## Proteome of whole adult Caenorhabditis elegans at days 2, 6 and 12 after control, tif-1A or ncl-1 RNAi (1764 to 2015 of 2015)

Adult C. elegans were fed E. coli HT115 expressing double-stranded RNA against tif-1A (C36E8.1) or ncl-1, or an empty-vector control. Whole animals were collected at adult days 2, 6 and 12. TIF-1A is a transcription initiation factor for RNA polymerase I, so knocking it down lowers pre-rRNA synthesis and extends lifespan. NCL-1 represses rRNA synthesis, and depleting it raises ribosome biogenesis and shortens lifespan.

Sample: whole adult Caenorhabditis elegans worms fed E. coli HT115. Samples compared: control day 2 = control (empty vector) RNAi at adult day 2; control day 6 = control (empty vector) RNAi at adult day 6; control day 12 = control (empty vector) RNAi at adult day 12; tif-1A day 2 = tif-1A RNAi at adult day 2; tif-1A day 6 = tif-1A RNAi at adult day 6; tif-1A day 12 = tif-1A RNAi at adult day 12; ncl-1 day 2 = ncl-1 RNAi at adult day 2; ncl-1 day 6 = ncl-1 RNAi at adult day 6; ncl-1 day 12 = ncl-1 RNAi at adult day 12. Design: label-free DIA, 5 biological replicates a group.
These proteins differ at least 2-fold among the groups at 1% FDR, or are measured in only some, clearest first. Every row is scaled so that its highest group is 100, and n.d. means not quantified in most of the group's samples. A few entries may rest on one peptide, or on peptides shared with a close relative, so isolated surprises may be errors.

gene,protein_name,control day 2,control day 6,control day 12,tif-1A day 2,tif-1A day 6,tif-1A day 12,ncl-1 day 2,ncl-1 day 6,ncl-1 day 12
mrpl-20,"Mitochondrial Ribosomal Protein, Large",78,73,40,88,100,62,92,73,53
CELE_Y71F9B.1,Transmembrane protein,65,74,74,100,90,84,42,50,59
parp-2,Poly [ADP-ribose] polymerase 2,84,36,84,92,82,99,100,61,86
mob-4,MOB-like protein phocein,89,44,53,72,83,100,72,49,74
clec-52,C-type LECtin,n.d.,n.d.,n.d.,100,79,32,n.d.,n.d.,n.d.
B0280.13,WH1 domain-containing protein,73,100,50,75,92,65,59,68,n.d.
glrx-10,Glutaredoxin-1,50,88,100,53,66,62,47,64,88
CELE_F19C7.2,Serine protease K12H4.7,n.d.,n.d.,n.d.,47,99,100,27,34,53
CELE_W04D2.6,RRM domain-containing protein,66,51,83,75,72,82,100,43,68
C05D12.3,EGF-like domain-containing protein,100,41,42,93,58,33,90,63,48
lys-1,Lysozyme-like protein 1,89,100,68,59,64,48,56,84,58
dpy-26,Condensin complex subunit dpy-26,22,26,87,57,64,62,41,21,100
cutc-1,Copper homeostasis protein cutC homolog,100,76,69,88,87,80,77,69,48
CELE_F10G7.10,Uncharacterized protein,45,65,61,76,89,100,62,68,58
scav-3,SCAVenger receptor (CD36 family) related,25,36,78,25,71,100,31,40,80
alh-9,Putative aldehyde dehydrogenase family 7 member A1 homolog,76,100,61,49,62,40,50,76,73
CELE_F44E2.10,Malectin domain-containing protein,50,60,62,51,52,89,64,62,100
clec-57,C-type LECtin,61,36,n.d.,91,n.d.,100,56,55,n.d.
acdh-1,Acyl CoA DeHydrogenase,100,95,57,59,70,48,40,47,50
Y73F4A.1,DOMON domain-containing protein Y73F4A.1,50,64,55,75,71,72,100,97,83
iglr-2,Immunoglobulin domain and leucine-rich repeat-containing protein 2,71,100,94,68,70,39,75,36,23
thn-1,THaumatiN family,n.d.,n.d.,100,n.d.,n.d.,40,24,n.d.,87
taf-10,Transcription initiation factor TFIID subunit 10,40,41,64,55,58,100,55,47,61
ppt-1,Palmitoyl-protein thioesterase 1,45,46,88,44,63,100,45,40,56
F33D4.4,Putative sphingolipid delta(4)-desaturase,100,60,37,76,68,49,89,73,n.d.
pkc-3,Protein kinase C-like 3,39,22,28,56,59,36,100,22,35
clec-80,C-type LECtin,62,99,88,59,88,100,48,82,70
abts-2,Anion transporter ABTS-2,64,30,84,72,69,100,66,39,33
cytb-5.1,YTochrome B,100,81,65,69,90,52,79,63,46
CELE_Y105C5B.5,DUF4440 domain-containing protein,53,85,100,44,68,70,50,63,58
capg-1,Condensin complex subunit capg-1,49,49,100,52,54,57,78,86,100
CELE_T28H10.2,ShKT domain-containing protein,97,43,n.d.,100,74,53,78,52,74
C02F5.14,MBL fold metallo-hydrolase,85,97,89,88,83,97,50,76,100
ect-2,ECT2 (Mammalian Rho GEF) homolog,62,54,100,37,39,72,41,45,61
CELE_W08F4.3,Sigma non-opioid intracellular receptor 1,41,96,100,50,51,61,30,59,42
msp-55,Major sperm protein 55/57,29,n.d.,n.d.,100,24,n.d.,25,n.d.,n.d.
clp-4,Calpain clp-4,99,91,30,85,100,95,90,70,45
CELE_Y51H4A.15,Pre-rRNA-processing protein TSR2 homolog,74,95,67,64,64,50,92,98,100
pid-2,Protein pid-2,76,n.d.,n.d.,68,57,40,100,89,n.d.
oig-2,One IG domain,68,88,100,58,74,76,43,51,75
CELE_H03A11.2,NLPC_P60 domain-containing protein,81,74,52,72,100,62,63,64,46
mutd-1,Biogenesis of lysosome-related organelles complex 1 subunit 5,28,52,100,29,39,28,27,46,41
adbp-1,Adr-2-binding protein 1,85,59,70,71,55,47,100,53,67
C29E4.17,Spiroplasma plectrovirus-related protein,64,51,23,100,38,33,68,48,53
gem-4,Gon-2 Extragenic Modifier,54,61,86,51,69,100,49,46,83
CELE_R09F10.5,Neuronal small secreted protein,58,96,83,38,50,100,60,68,99
clec-66,C-type LECtin,56,52,95,53,64,61,49,56,100
CELE_R02F11.4,Dynein axonemal light chain 1,100,47,46,62,36,55,52,36,40
gcsh-1,Glycine Cleavage System H protein,100,90,89,83,63,58,86,59,49
C10C5.5,Aminoacylase-1,97,79,68,52,100,84,41,42,37
CELE_F13E6.5,Phosphatidic acid phosphatase type 2/haloperoxidase domain-containing protein,49,83,45,49,100,71,31,62,35
F10G2.1,UPF0376 protein F10G2.1,100,67,71,92,100,84,63,51,41
CELE_F22E12.1,BPTI/Kunitz inhibitor domain-containing protein,46,69,85,56,63,67,48,69,100
rpl-7A,Large ribosomal subunit protein eL8,100,68,48,66,39,30,86,70,51
ced-10,Ras-related protein ced-10,39,39,83,49,54,100,38,38,47
mrpl-46,"Mitochondrial Ribosomal Protein, Large",65,61,58,100,62,59,84,72,49
CELE_Y65A5A.2,Glycoprotein,54,87,55,52,63,70,48,100,56
lars-2,Leucyl Amino-acyl tRNA Synthetase,73,61,77,92,68,48,100,96,60
C29F3.7,CUB-like domain-containing protein,61,92,100,67,78,83,48,82,70
btb-14,BTB/POZ domain-containing protein Y57A10B.3,37,58,100,25,40,58,30,50,70
C56C10.10,AIP/AIPL N-terminal FKBP-type PPIase domain-containing protein,40,75,100,53,71,84,51,68,85
C27B7.9,INSulin related,40,88,79,38,92,100,34,43,82
ugt-31,UDP-GlucuronosylTransferase,57,68,63,54,53,100,56,59,47
CELE_ZC376.2,Carboxylesterase type B domain-containing protein,29,41,100,42,55,90,55,38,57
B0507.8,Protein containing ALS2cr12 (ALS2CR12) signature,72,49,46,100,81,85,87,63,39
dhs-15,"DeHydrogenases, Short chain",98,85,100,65,53,46,80,73,56
faah-1,Fatty acid amide hydrolase 1,58,100,71,66,71,70,70,67,48
Y17G7B.18,Probable RNA methyltransferase Y17G7B.18,80,94,100,75,76,40,58,72,83
miz-1,MIZ-type zinc finger putative transcription factor,49,72,93,62,59,72,81,63,100
cgt-3,Ceramide glucosyltransferase 3,65,70,64,81,100,90,89,74,26
spc-1,SPeCtrin,83,100,74,54,45,46,72,81,81
pnk-4,PaNtothenate Kinase,39,43,100,35,31,32,42,39,26
ify-1,Securin-like protein,100,98,99,93,46,35,64,84,80
mrpl-21,"Mitochondrial Ribosomal Protein, Large",55,37,27,51,63,25,78,100,32
CELE_F55G11.2,CUB-like domain-containing protein,65,100,n.d.,90,62,50,77,83,n.d.
C16C10.1,Uncharacterized mitochondrial carrier C16C10.1,25,52,100,32,45,73,36,60,59
ergo-1,Piwi-like protein ergo-1,57,51,100,62,67,68,90,50,69
CELE_F02C12.1,ZZ-type domain-containing protein,53,100,91,56,97,97,35,73,81
F26E4.3,Uncharacterized peptidase C1-like protein F26E4.3,48,49,58,68,71,100,65,56,73
CELE_T02B5.3,Carboxylic ester hydrolase,41,80,100,45,51,70,40,75,79
CELE_F35C11.5,Phospholipase A2,65,62,100,54,48,34,56,78,78
gst-36,Probable glutathione S-transferase gst-36,58,70,83,66,83,100,43,54,58
CELE_ZC449.5,Proteoglycan 4,59,58,85,59,63,100,66,49,78
acly-1,Probable ATP-citrate synthase,97,100,64,71,88,64,95,78,49
psf-3,"PSF (Yeast Partner of Sld Five) conserved replication factor, GINS complex",61,72,100,55,48,54,72,63,82
his-74,Histone H3.3-like type 2,100,66,43,73,64,65,55,64,51
alh-5,Aldehyde dehydrogenase,81,49,87,100,72,63,100,62,67
rpl-29,"Ribosomal Protein, Large subunit",95,53,67,82,63,43,100,59,76
snap-29,Soluble NSF attachment protein 29,40,45,100,39,41,50,36,43,45
CELE_W07E6.2,NLE domain-containing protein,50,60,65,60,58,52,80,80,100
tps-2,"Alpha,alpha-trehalose-phosphate synthase [UDP-forming] 2",74,95,44,70,100,57,46,65,37
toca-1,Transducer of Cdc42-dependent actin assembly protein 1 homolog,58,51,82,70,87,100,49,52,77
CELE_F40F12.7,histone acetyltransferase,71,100,63,67,66,61,49,66,53
syx-5,Putative syntaxin-5,45,67,72,53,49,56,64,78,100
jac-1,Juxtamembrane domain-associated catenin,45,62,100,64,77,69,38,46,82
CELE_K09H9.5,T20D4.11-like domain-containing protein,72,66,n.d.,100,99,52,69,72,48
spl-1,Sphingosine-1-phosphate lyase,89,100,58,79,97,63,66,77,38
gad-1,Gastrulation defective protein 1,73,43,55,99,100,87,89,65,65
CELE_F23F1.7,Saposin B-type domain-containing protein,35,63,79,38,60,83,34,70,100
clec-209,C-type LECtin,95,100,66,29,30,33,41,88,42
CELE_R11D1.10,FYVE-type domain-containing protein,61,94,97,65,100,99,48,69,74
C25H3.17,PET117 cytochrome c oxidase chaperone,94,46,n.d.,100,85,63,75,55,n.d.
ifa-3,Intermediate filament protein ifa-3,57,93,100,34,53,54,81,82,80
CELE_F58B3.4,NUC153 domain-containing protein,91,70,38,68,78,46,100,97,95
CELE_F31D5.2,UNC93-like protein MFSD11,57,n.d.,n.d.,41,64,100,40,52,33
daao-1,D-amino-acid oxidase,n.d.,90,100,n.d.,35,83,n.d.,80,47
C01C4.3,Putative serine/threonine-protein kinase C01C4.3,n.d.,44,53,50,61,100,n.d.,42,52
lec-12,Galectin,75,80,41,75,100,56,50,58,67
lron-9,ELRR (Extracellular Leucine-Rich Repeat) ONly,n.d.,n.d.,n.d.,n.d.,n.d.,100,35,n.d.,74
chat-1,CDC50 family protein chat-1,55,69,100,49,59,58,50,61,79
nfx-1,Transcriptional repressor NF-X1 homolog,50,71,72,50,76,100,49,68,58
C29F7.2,CHK kinase-like domain-containing protein,60,47,51,63,67,51,100,52,28
wrb-1,WRB (Human W(Tryptophan)-Rich Basic nuclear protein) homolog,66,n.d.,33,75,77,100,85,87,68
CELE_T15B12.1,Calponin-homology (CH) domain-containing protein,n.d.,38,n.d.,73,n.d.,50,100,n.d.,40
C33H5.8,RNA polymerase II-associated protein 3,28,92,100,52,87,72,49,72,48
fbxa-72,F-box A protein,100,79,41,62,60,51,77,51,29
CELE_K05C4.7,Armadillo repeat-containing protein 1,100,84,60,88,87,65,79,94,44
CELE_F46B6.5,LisH domain-containing protein,81,n.d.,n.d.,100,71,38,48,n.d.,n.d.
aho-3,Alpha/beta hydrolase domain-containing protein aho-3,91,46,58,99,51,50,100,40,50
CELE_F53B3.5,Conserved plasma membrane protein,n.d.,n.d.,77,n.d.,46,34,100,n.d.,46
CELE_F52D2.7,Uncharacterized protein,65,51,100,62,55,64,85,50,76
mrpl-18,Large ribosomal subunit protein uL18m,72,58,47,81,72,52,100,84,60
dars-2,Aspartyl(D) Amino-acyl tRNA Synthetase,n.d.,n.d.,n.d.,49,37,n.d.,79,100,90
col-101,COLlagen,100,64,n.d.,62,43,n.d.,27,69,n.d.
rsr-1,SR protein related,65,50,78,62,58,72,100,47,81
sqst-2,SeQueSTosome related,39,81,100,36,37,63,44,65,97
skr-3,Skp1-related protein,43,100,40,78,91,74,35,43,50
usp-39,Ubiquitin Specific Protease,88,100,47,68,71,56,68,81,41
C30H6.7,2-oxoacid dehydrogenase acyltransferase catalytic domain-containing protein,100,44,41,44,38,37,37,43,37
ncam-1,Immunoglobulin domain-containing protein F02G3.1,46,63,86,62,66,100,60,54,80
dnc-6,Dynactin subunit 6,47,67,100,69,67,81,70,60,79
CELE_T20B3.1,Choline/carnitine acyltransferase domain-containing protein,100,63,93,62,49,47,79,54,71
CELE_Y106G6D.7,RRM domain-containing protein,88,48,49,86,75,54,100,64,64
C44B7.11,Putative endoplasmic reticulum metallopeptidase 1-B,59,62,97,46,57,62,47,51,100
CELE_F45F2.9,5'-deoxynucleotidase HDDC2,46,100,46,60,72,71,54,69,62
clec-83,C-type LECtin,50,55,75,61,69,100,55,71,99
rmo-1,Reactive oxygen species modulator 1,66,41,42,100,56,44,94,34,45
efl-1,E2F-like (Mammalian transcription factor),64,47,100,73,62,74,88,55,90
sam-10,Single-stranded DNA-binding protein homolog sam-10,47,70,89,50,45,61,38,75,100
clec-186,C-type LECtin,62,55,88,48,41,100,63,41,54
B0261.8,Uncharacterized protein,86,n.d.,n.d.,88,44,n.d.,100,n.d.,n.d.
CELE_Y73F8A.26,Leprecan-like alpha-helical domain-containing protein,73,57,92,64,59,39,96,100,89
CELE_H25K10.4,DUF4440 domain-containing protein,n.d.,n.d.,100,n.d.,43,52,n.d.,n.d.,48
CELE_F28D9.4,Transmembrane protein 242,89,69,39,100,85,58,88,81,48
bet-2,BET (Two bromodomains) family protein,69,n.d.,74,60,100,73,41,79,62
C23G10.2,RutC family protein C23G10.2,100,90,66,89,88,76,58,56,49
CELE_Y71H2AM.5,Cytochrome oxidase c subunit VIb,66,70,94,43,51,73,69,86,100
puf-9,PUF (Pumilio/FBF) domain-containing,58,49,65,85,82,81,100,93,98
CELE_Y53C12A.10,tRNA-uridine aminocarboxypropyltransferase 1,67,n.d.,34,60,97,76,88,100,68
Y18D10A.3,NAD(P)H-hydrate epimerase,37,100,45,43,55,90,42,85,99
myo-2,Myosin-2,68,55,61,92,70,100,68,49,59
cyp-31a2,CYtochrome P450 family,92,88,56,78,57,43,91,100,67
CELE_F40G9.5,Uncharacterized protein,79,96,67,57,100,69,72,81,46
acox-1.4,Acyl-coenzyme A oxidase acox-1.4,100,88,46,79,71,59,51,74,45
col-80,Putative cuticle collagen 80,100,65,34,59,46,71,67,36,46
C06E4.3,"DeHydrogenases, Short chain",n.d.,76,100,n.d.,47,38,n.d.,n.d.,49
CELE_F55B11.4,UPAR/Ly6 domain-containing protein,64,100,74,48,86,91,47,57,55
CELE_T12A2.1,Uncharacterized protein,60,100,83,48,51,48,54,70,77
ttr-37,TransThyretin-Related family domain,n.d.,65,72,n.d.,48,100,84,67,100
CELE_F36A2.2,tRNA-dihydrouridine(16/17) synthase [NAD(P)(+)],40,66,67,42,36,39,63,100,53
hrg-7,Aspartic protease 10,100,93,66,64,51,100,63,87,44
CELE_T21B10.4,Uncharacterized protein,47,39,100,53,59,98,58,82,53
btb-20,BTB (Broad/complex/Tramtrack/Bric a brac) domain protein,43,37,n.d.,54,57,41,100,79,49
C34H4.2,CUB_2 domain-containing protein,50,55,60,63,49,100,38,46,53
epg-6,Ectopic P granules protein 6,50,43,37,69,79,100,74,44,38
uri-1,URI (Unconventional prefoldin RPB5 Interactor) homolog,92,55,37,100,77,81,85,53,55
CELE_R09B3.3,RRM domain-containing protein,100,61,44,85,78,67,79,60,39
rpc-1,DNA-directed RNA polymerase subunit,87,74,45,95,76,66,100,90,88
C01B10.6,EGF-like domain-containing protein,83,51,73,63,64,100,50,49,59
B0228.7,S-methyl-5'-thioadenosine phosphorylase,73,61,50,100,88,67,68,59,45
CELE_T20G5.9,Partner of Y14 and mago,50,41,72,40,41,50,46,68,100
chd-7,Chromodomain and Helicase Domain protein,47,59,100,66,78,62,64,57,95
CELE_ZK1193.2,Uncharacterized protein,74,98,100,39,44,96,48,61,81
CELE_K02D7.1,Purine nucleoside phosphorylase,78,64,68,100,70,48,73,58,59
CELE_F25B4.7,ADP/ATP translocase,88,87,48,73,75,89,88,100,96
manf-1,Mesencephalic astrocyte-derived neurotrophic factor homolog,55,53,48,98,82,100,69,66,71
CELE_Y50D7A.3,phosphorylase kinase,52,45,100,73,45,49,38,61,73
mig-22,Chondroitin sulfate synthase mig-22,74,74,57,49,54,55,51,100,91
tofu-1,Schlafen-like protein 1,47,45,n.d.,50,41,n.d.,56,100,n.d.
vps-11,Vacuolar protein sorting-associated protein 11 homolog,45,92,76,48,62,71,47,84,100
ZC262.2,Uncharacterized protein ZC262.2,100,59,47,58,56,61,98,56,63
CELE_Y48A6B.7,CMP/dCMP-type deaminase domain-containing protein,81,76,67,100,84,64,72,70,38
ugt-13,UDP-GlucuronosylTransferase,80,67,42,86,100,72,48,82,61
nsun-4,5-cytosine rRNA methyltransferase nsun-4,44,55,72,40,37,49,53,59,100
skr-13,Skp1-related protein,45,100,77,58,58,51,91,71,60
attf-2,AT hook Transcription Factor family,41,66,57,46,49,87,52,50,100
CELE_R09A1.3,UPF0496 protein,n.d.,42,100,39,71,98,n.d.,49,69
CELE_F07A11.4,Ubiquitin carboxyl-terminal hydrolase,59,57,100,57,97,100,37,53,63
CELE_M04B2.4,FAD-dependent oxidoreductase domain-containing protein 1,98,56,44,82,57,95,100,64,51
vha-20,Vacuolar H ATPase,88,58,46,100,69,71,80,65,66
tpa-1,Protein kinase C-like 1,66,68,41,90,97,100,65,60,69
rpl-37.2,Large ribosomal subunit protein eL37,96,75,86,100,56,37,89,90,80
CELE_T28B4.1,F-box domain-containing protein,54,69,100,59,57,64,47,59,67
rpl-39,Large ribosomal subunit protein eL39,80,85,68,94,62,45,77,100,63
dtmk-1,Thymidylate kinase,74,49,92,100,95,89,86,48,69
CELE_K08F4.1,AAA+ ATPase domain-containing protein,80,98,100,59,50,52,75,84,49
pafo-1,RNA polymerase II-associated factor 1 homolog,75,48,100,77,64,60,83,53,71
B0491.7,Diphthine synthase,79,50,50,66,62,96,91,100,94
gba-1,Putative glucosylceramidase 1,80,57,46,61,100,63,79,62,54
sahd-1,Deoxynucleoside triphosphate triphosphohydrolase sahd-1,100,82,41,72,71,47,80,80,56
col-106,COLlagen,86,100,76,73,75,54,49,93,49
CELE_T25G3.1,DUF4604 domain-containing protein,65,37,72,88,72,63,99,69,100
CELE_T10C6.6,Major facilitator superfamily (MFS) profile domain-containing protein,74,79,64,52,48,n.d.,79,100,56
col-138,COLlagen,91,47,59,100,68,71,81,43,47
CELE_M28.8,Protein tweety homolog,45,38,100,43,52,61,45,49,80
CELE_R31.2,Ubiquitin-like domain-containing protein,49,56,100,57,55,41,56,59,83
fmo-1,Dimethylaniline monooxygenase,62,66,100,65,57,43,63,76,95
ckb-1,Choline kinase B1,48,97,100,54,66,62,45,92,88
B0495.9,Uncharacterized protein B0495.9,87,39,61,83,66,42,100,72,53
trap-3,TRanslocon-Associated Protein,100,78,46,62,52,40,79,76,41
mrpl-32,Large ribosomal subunit protein bL32m,78,73,47,91,80,75,100,94,77
col-73,COLlagen,69,55,100,76,51,60,69,48,47
CELE_Y58A7A.3,IBR domain-containing protein,66,55,43,64,100,90,39,78,50
dve-1,Homeobox protein dve-1,63,n.d.,n.d.,77,77,71,100,n.d.,47
nlp-47,Neuropeptide-Like Protein,100,50,56,100,79,44,58,49,57
mrp-2,ABC-type glutathione-S-conjugate transporter,68,78,65,100,62,70,44,48,59
oga-1,O-GlcNAc selective N-Acetyl-beta-D-glucosaminidase (O-GlcNAcase),59,100,49,57,72,58,42,58,46
rpom-1,DNA-directed RNA polymerase,92,43,49,89,65,64,96,73,100
CELE_Y38C1AA.1,Phospholipid/glycerol acyltransferase domain-containing protein,46,70,100,59,67,84,49,66,80
ZK550.6,Probable phytanoyl-CoA dioxygenase,59,66,64,52,68,100,57,59,50
CELE_Y53G8B.1,maleylacetoacetate isomerase,n.d.,100,n.d.,80,83,44,58,84,n.d.
CELE_T22F3.2,Ubiquitin carboxyl-terminal hydrolase 36,67,44,88,92,74,85,93,59,100
CELE_F02D8.4,Peptidase M14 carboxypeptidase A domain-containing protein,n.d.,83,94,83,79,100,50,71,86
coa-7,Cytochrome c oxidase assembly factor 7 homolog,43,46,85,52,49,100,53,49,52
sth-1,Novel protein,49,57,80,63,66,100,49,53,63
ctc-1,Cytochrome c oxidase subunit 1,57,77,90,53,48,86,72,71,100
qdpr-1,Quinoid DihydroPteridine Reductase,71,74,51,81,100,73,47,66,45
orc-1,ORC (Origin Recognition Complex) subunit,63,n.d.,100,64,44,66,64,n.d.,n.d.
lmtr-3,"Late endosomal/lysosomal adaptor, Mapk (MAPK) and mToR (MTOR) activator homolog",51,94,87,48,50,61,100,66,93
CELE_Y43C5A.2,Fibrinogen C-terminal domain-containing protein,53,76,72,52,77,100,63,44,71
daz-1,DAZ protein 1,99,100,50,92,73,58,78,76,82
prmt-6,PRotein arginine MethylTransferase,57,100,67,44,87,66,50,73,53
CELE_Y54G2A.45,Fungal lipase-type domain-containing protein,100,44,n.d.,100,49,n.d.,32,38,n.d.
CELE_Y43F8B.2,GSKIP domain-containing protein,n.d.,n.d.,n.d.,48,100,89,n.d.,n.d.,n.d.
C07H6.2,E3 ubiquitin-protein ligase PPP1R11,70,79,100,71,57,85,44,51,85
C49C3.9,CUB_2 domain-containing protein,61,66,46,71,100,79,59,48,73
spd-2,Spindle-defective protein 2,76,70,100,67,66,54,47,72,47
CELE_Y66H1A.5,Saposin B-type domain-containing protein,100,92,72,55,48,55,85,84,80
asns-2,Asparagine synthetase,58,80,53,66,48,56,63,100,51
pqn-41,Polyglutamine-repeat protein pqn-41,57,51,89,76,71,79,95,49,100
CELE_W08E3.2,Protein CASC3,85,55,51,91,100,63,77,71,49
fmo-3,Dimethylaniline monooxygenase,71,92,55,75,100,68,48,74,51
pqn-51,Prion-like-(Q/N-rich)-domain-bearing protein,68,45,72,78,69,69,74,61,100
hmg-1.2,High mobility group protein 1.2,69,50,80,74,70,83,100,58,86
CELE_ZK1058.9,Uncharacterized protein,52,61,90,65,81,100,46,61,82
exo-3,DNA-(apurinic or apyrimidinic site) lyase,62,46,56,68,70,66,100,54,63
rnp-1,RNA-binding protein rnp-1,88,48,52,88,91,100,85,68,77
ugt-16,UDP-glucuronosyltransferase,70,59,61,92,100,49,55,54,56
clec-84,C-type LECtin,89,79,49,74,100,88,73,73,59
cutl-16,CUTiclin-Like,n.d.,n.d.,68,n.d.,n.d.,56,n.d.,n.d.,100
tap-1,TGF-beta-activated kinase 1 and MAP3K7-binding protein 1,n.d.,100,n.d.,n.d.,n.d.,n.d.,n.d.,n.d.,n.d.
CELE_D2096.13,TransThyretin-Related family domain,n.d.,n.d.,n.d.,n.d.,n.d.,100,n.d.,n.d.,n.d.